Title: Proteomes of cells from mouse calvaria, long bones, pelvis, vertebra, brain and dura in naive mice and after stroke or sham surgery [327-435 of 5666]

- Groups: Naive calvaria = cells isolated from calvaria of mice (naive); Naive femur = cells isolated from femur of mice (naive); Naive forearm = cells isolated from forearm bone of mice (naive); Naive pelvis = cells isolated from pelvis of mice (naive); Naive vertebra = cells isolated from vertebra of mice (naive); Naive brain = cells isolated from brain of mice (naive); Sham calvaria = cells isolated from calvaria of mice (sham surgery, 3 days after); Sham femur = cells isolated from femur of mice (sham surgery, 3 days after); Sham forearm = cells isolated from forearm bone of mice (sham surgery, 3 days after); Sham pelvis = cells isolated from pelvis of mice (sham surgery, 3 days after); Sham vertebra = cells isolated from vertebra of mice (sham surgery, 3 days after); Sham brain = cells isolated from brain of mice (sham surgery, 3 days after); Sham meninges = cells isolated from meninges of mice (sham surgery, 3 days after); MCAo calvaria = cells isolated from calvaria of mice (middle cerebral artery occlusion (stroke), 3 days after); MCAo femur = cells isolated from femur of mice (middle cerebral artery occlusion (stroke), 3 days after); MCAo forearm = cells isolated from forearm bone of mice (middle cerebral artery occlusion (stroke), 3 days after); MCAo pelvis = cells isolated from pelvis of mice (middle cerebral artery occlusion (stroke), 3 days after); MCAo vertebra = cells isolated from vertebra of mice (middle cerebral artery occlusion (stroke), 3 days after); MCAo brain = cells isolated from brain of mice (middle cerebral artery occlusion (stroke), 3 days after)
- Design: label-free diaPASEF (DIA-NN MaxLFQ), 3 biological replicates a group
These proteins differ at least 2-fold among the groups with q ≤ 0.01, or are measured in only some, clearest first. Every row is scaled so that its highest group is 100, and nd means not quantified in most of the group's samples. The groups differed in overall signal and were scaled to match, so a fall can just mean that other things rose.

gene	Naive calvaria	Naive femur	Naive forearm	Naive pelvis	Naive vertebra	Naive brain	Sham calvaria	Sham femur	Sham forearm	Sham pelvis	Sham vertebra	Sham brain	Sham meninges	MCAo calvaria	MCAo femur	MCAo forearm	MCAo pelvis	MCAo vertebra	MCAo brain
Serpind1	24	3	5	6	6	4	100	3	5	5	4	4	61	16	7	4	7	14	nd
Mpo	55	31	46	46	48	nd	51	79	81	78	87	nd	4	39	46	54	70	69	100
Adgre5	42	86	69	83	64	7	41	74	78	100	60	7	37	31	59	60	65	46	5
Hnrnpl	48	63	64	61	49	8	81	83	100	94	94	15	40	63	80	65	74	57	12
Cs	24	18	21	24	69	100	19	19	19	30	67	71	36	20	10	22	25	52	85
Pdhx	7	12	14	15	51	73	9	11	14	18	38	80	12	7	11	15	14	33	100
F13a1	58	36	48	41	45	11	65	54	50	44	53	8	59	95	47	89	97	100	4
Mdh1	14	19	18	19	23	94	12	20	14	17	17	91	12	20	9	21	20	23	100
Gpx1	62	64	69	75	65	13	61	100	90	100	83	13	24	84	62	78	88	64	13
Dnm1l	11	14	13	14	13	63	9	12	13	13	16	60	9	8	17	14	14	12	100
Add2	11	15	10	13	10	61	9	14	14	14	11	63	nd	11	6	11	13	12	100
Urod	64	99	83	100	71	10	49	89	81	75	49	10	nd	35	91	61	60	37	11
Tubb3	3	8	6	6	5	64	3	4	5	6	5	61	8	6	4	5	8	5	100
Rps19	22	64	56	61	51	6	29	100	80	71	57	13	16	32	67	70	45	41	17
Acadm	20	20	23	28	100	21	20	21	18	31	76	21	58	19	13	21	22	79	18
Atp5mk	17	15	18	22	68	95	25	22	21	30	72	92	46	8	12	14	9	56	100
H1-2/H1-4/H1-1/…	49	26	26	59	50	3	17	28	22	21	27	5	25	28	100	37	41	44	9
Prkar2b	13	14	12	13	12	89	9	14	13	11	10	70	20	16	8	17	12	14	100
G6pdx	54	49	54	57	49	11	73	82	82	72	83	12	17	78	50	100	90	76	13
Hnrnpm	74	96	100	93	72	10	78	84	94	86	76	10	45	63	74	83	75	60	12
Vdac1	13	10	14	14	56	100	12	13	12	20	51	78	33	12	10	12	15	47	89
A2m	31	4	5	6	7	5	100	7	14	11	7	2	56	25	29	5	10	21	1
Hmgcs2	nd	nd	nd	nd	2	2	nd	nd	nd	nd	3	3	100	nd	nd	1	nd	4	2
Ptbp1	59	75	100	71	56	4	64	79	82	79	72	nd	34	52	59	70	86	64	nd
Ndufs7	23	9	12	14	51	100	13	11	13	18	53	94	32	12	nd	14	16	71	70
Inhca	18	5	5	4	5	3	100	3	6	7	6	nd	57	32	nd	3	4	5	3
Actn2	2	1	10	5	63	9	7	2	5	9	58	9	3	7	<1	9	7	100	11
Ndufb5	26	14	18	22	77	98	31	15	17	26	70	90	54	22	11	20	20	59	100
Calm1/Calm2/Calm3	7	15	15	14	11	69	6	20	17	16	14	61	6	6	8	11	8	6	100
Cox5b	9	15	13	17	41	51	11	16	17	20	41	72	19	12	10	23	15	36	100
Ptgs1	75	52	50	51	77	20	85	52	47	52	63	6	100	64	52	45	55	71	13
Camk2b	nd	nd	nd	nd	2	88	nd	nd	nd	nd	3	61	8	nd	nd	nd	nd	3	100
Atp5if1	8	29	19	23	21	49	6	19	13	15	13	47	8	8	11	21	13	8	100
Bdh1	6	8	13	13	55	96	11	7	10	15	45	77	23	16	14	11	11	43	100
Myl6b	8	8	11	11	92	12	12	4	9	14	60	16	nd	13	nd	6	7	100	23
C4b	56	6	10	10	12	10	100	5	8	9	7	4	74	45	13	8	13	24	4
Gsdmd	81	87	82	82	71	nd	68	83	63	61	63	nd	51	92	92	100	100	85	6
Rack1	96	63	68	66	61	16	100	83	75	75	75	12	59	88	64	83	80	77	12
Fscn1	nd	nd	nd	nd	4	100	nd	nd	nd	nd	6	79	nd	nd	nd	2	nd	5	92
Atp5mf	22	8	10	12	47	100	17	11	15	17	50	78	33	12	7	11	12	52	66
Atp5pb	25	14	19	20	75	100	25	12	18	19	53	46	53	34	13	20	19	59	67
Psme1	63	90	100	84	78	14	50	78	78	76	63	15	23	59	54	85	82	65	17
Hba	76	74	77	83	64	3	97	56	68	56	56	9	100	92	88	70	68	53	11
Elavl1	68	95	100	87	73	13	63	96	80	84	66	13	32	85	85	95	91	68	13
Aldh7a1	nd	11	12	18	18	100	nd	11	9	13	20	82	60	nd	10	12	10	16	81
Lrrc57	nd	8	12	11	11	70	nd	15	13	12	12	100	nd	nd	nd	10	9	12	94
Tnnc2	5	6	14	16	56	68	7	5	17	15	40	100	7	7	7	15	8	43	88
Acot7	15	12	13	13	16	100	8	15	11	13	12	47	8	14	15	13	15	14	64
Meioc	nd	4	10	24	100	35	nd	5	7	22	62	18	11	nd	6	14	12	94	17
Syp	nd	nd	nd	nd	nd	100	nd	nd	nd	nd	3	76	11	2	nd	nd	nd	<1	91
Auh	nd	8	10	9	28	100	nd	11	11	15	42	64	28	nd	17	8	11	20	86
H1-0	8	8	9	7	18	15	8	7	10	8	19	15	100	12	6	9	5	26	11
Coro1a	58	53	65	55	48	24	66	62	64	52	51	24	7	91	51	100	80	76	28
Srsf6	53	73	67	65	50	9	43	100	82	76	70	14	35	60	49	61	56	46	13
Ssrp1	90	84	87	88	68	15	48	100	84	74	68	12	42	70	88	81	96	89	11
Coq8a	nd	10	12	18	100	16	nd	6	11	20	62	12	nd	nd	nd	15	13	67	16
Exosc6	4	5	5	5	5	21	6	6	6	5	5	100	nd	5	8	8	6	6	13
Rab10	20	20	18	17	23	100	21	17	16	16	24	97	18	22	13	18	15	21	79
Stmn1	19	47	38	36	27	36	15	35	34	32	23	77	4	18	18	23	21	15	100
Pygl	84	61	72	63	59	6	72	91	82	90	84	7	21	80	49	91	100	87	2
Eif3g	41	75	66	58	59	5	56	100	91	68	69	34	nd	75	35	89	73	58	31
Plg	32	5	7	8	12	9	100	7	9	9	9	14	88	52	8	9	11	18	4
Sdhb	18	21	24	25	83	68	20	21	21	27	60	82	37	17	10	24	24	53	100
Sae1	79	75	87	81	66	9	74	87	81	70	66	nd	32	92	64	100	100	82	20
Mdh2	16	16	19	21	70	100	19	24	25	33	74	99	31	19	11	27	28	60	96
Cox4i1	14	14	15	16	61	65	15	14	17	21	46	45	24	14	7	13	16	37	100
Slc2a3	26	15	14	15	18	100	26	22	23	24	29	76	7	28	11	23	25	23	96
Ppp2r5e	10	11	13	11	11	74	nd	10	11	10	12	64	16	10	11	10	10	12	100
Dync2h1	20	2	6	4	3	3	100	6	8	7	5	3	54	31	8	4	7	7	2
Ndufb11	8	12	9	14	40	49	7	9	9	10	35	100	22	12	15	18	12	41	61
Prkar2a	12	10	9	8	17	87	12	10	8	10	15	66	27	12	nd	15	12	17	100
Ubac2	61	6	11	11	14	11	100	8	5	6	4	6	88	52	2	6	8	15	2
Gls	13	10	11	10	16	100	9	8	9	11	17	92	16	14	9	13	13	15	90
Atp5me	15	14	15	17	54	63	9	14	13	19	38	57	23	13	16	16	17	52	100
L1cam	nd	5	6	6	8	65	nd	4	6	7	7	73	nd	nd	nd	3	nd	nd	100
Rpia	83	84	98	84	80	9	78	80	66	72	68	nd	20	100	50	69	79	60	nd
Ndufa7	12	9	9	11	26	34	10	8	13	13	38	100	21	11	18	11	8	24	76
F13b	51	5	12	10	14	11	100	9	16	17	11	3	89	65	15	9	22	37	4
Arhgap22	nd	nd	nd	nd	nd	41	nd	nd	nd	nd	1	100	nd	nd	nd	nd	nd	<1	83
Napb	nd	nd	nd	nd	nd	62	nd	nd	nd	nd	4	42	5	nd	nd	nd	<1	4	100
Pard3	28	6	10	9	12	11	90	7	9	8	8	12	92	100	34	12	17	35	4
Rcn3	76	27	30	24	52	10	89	15	24	19	28	5	100	47	nd	24	14	23	6
Fus	40	100	62	76	55	6	40	90	87	72	49	14	19	35	51	64	41	49	17
Uqcrfs1	13	13	15	16	48	52	18	18	23	26	51	100	30	17	15	18	15	37	60
Pfkm	6	8	11	13	31	100	nd	6	8	12	23	45	17	7	10	8	8	22	52
Hmcn1	65	6	9	8	7	11	100	7	5	6	3	12	100	94	7	15	21	26	7
Atp5f1a	19	19	23	25	82	100	14	19	21	28	70	58	26	11	10	23	22	60	82
Pdha1	16	15	17	22	64	100	21	17	21	30	87	88	46	18	19	21	20	59	92
Cav1	nd	nd	6	4	42	4	11	nd	9	9	100	12	57	nd	nd	4	3	53	5
Acan	15	3	7	5	85	7	20	3	6	4	59	7	13	14	29	10	6	100	15
Adss1	68	57	73	66	85	13	66	58	67	68	100	13	17	72	61	67	76	90	11
Ptprc	79	76	81	75	80	nd	93	92	80	99	92	nd	15	100	52	93	98	85	nd
Cyc1	13	24	22	25	67	60	20	23	31	37	80	71	38	10	36	20	19	43	100
Tubb4b/Tubb5/Tubb2a/…	4	5	8	5	5	44	12	19	28	19	24	100	9	4	33	5	8	7	56
Oxct1	19	17	20	18	51	94	20	15	16	21	47	80	56	21	14	18	16	39	100
Ncdn	nd	nd	6	nd	nd	100	nd	nd	3	2	7	67	nd	11	8	nd	8	5	61
Ube2i	63	89	93	88	69	14	71	94	98	100	83	10	22	56	48	81	83	63	20
Ddx5	65	100	95	93	63	10	75	95	89	85	69	13	38	71	44	89	69	70	14
Tubb1	16	10	11	7	7	76	41	6	7	7	9	97	25	18	12	8	8	10	100
Npm1	28	62	60	60	49	4	28	100	82	87	73	14	22	42	30	95	54	34	16
Uqcr10	18	15	18	21	67	77	29	14	22	31	100	56	46	12	10	12	13	43	73
Ndufa8	5	5	9	7	25	25	14	20	21	20	59	100	32	11	34	12	16	35	84
Rpl23a	46	56	48	48	47	11	33	100	86	72	77	15	49	22	38	45	43	57	8
Fabp3	nd	nd	5	12	33	46	11	6	13	19	62	100	nd	nd	10	9	11	58	92
Arf3/Arf1/Arf2	24	15	19	14	18	100	23	17	15	16	15	49	15	22	4	13	15	19	73
Dnm3	17	14	15	15	17	100	12	13	15	12	14	92	7	15	24	14	17	16	90
Fermt3	100	64	72	67	62	8	73	76	69	65	59	12	31	82	48	69	78	73	nd
Srl	nd	3	14	7	95	nd	6	3	8	15	57	nd	7	8	7	12	9	100	nd
Rufy3	nd	nd	5	5	6	80	nd	9	11	6	7	72	nd	nd	5	6	4	8	100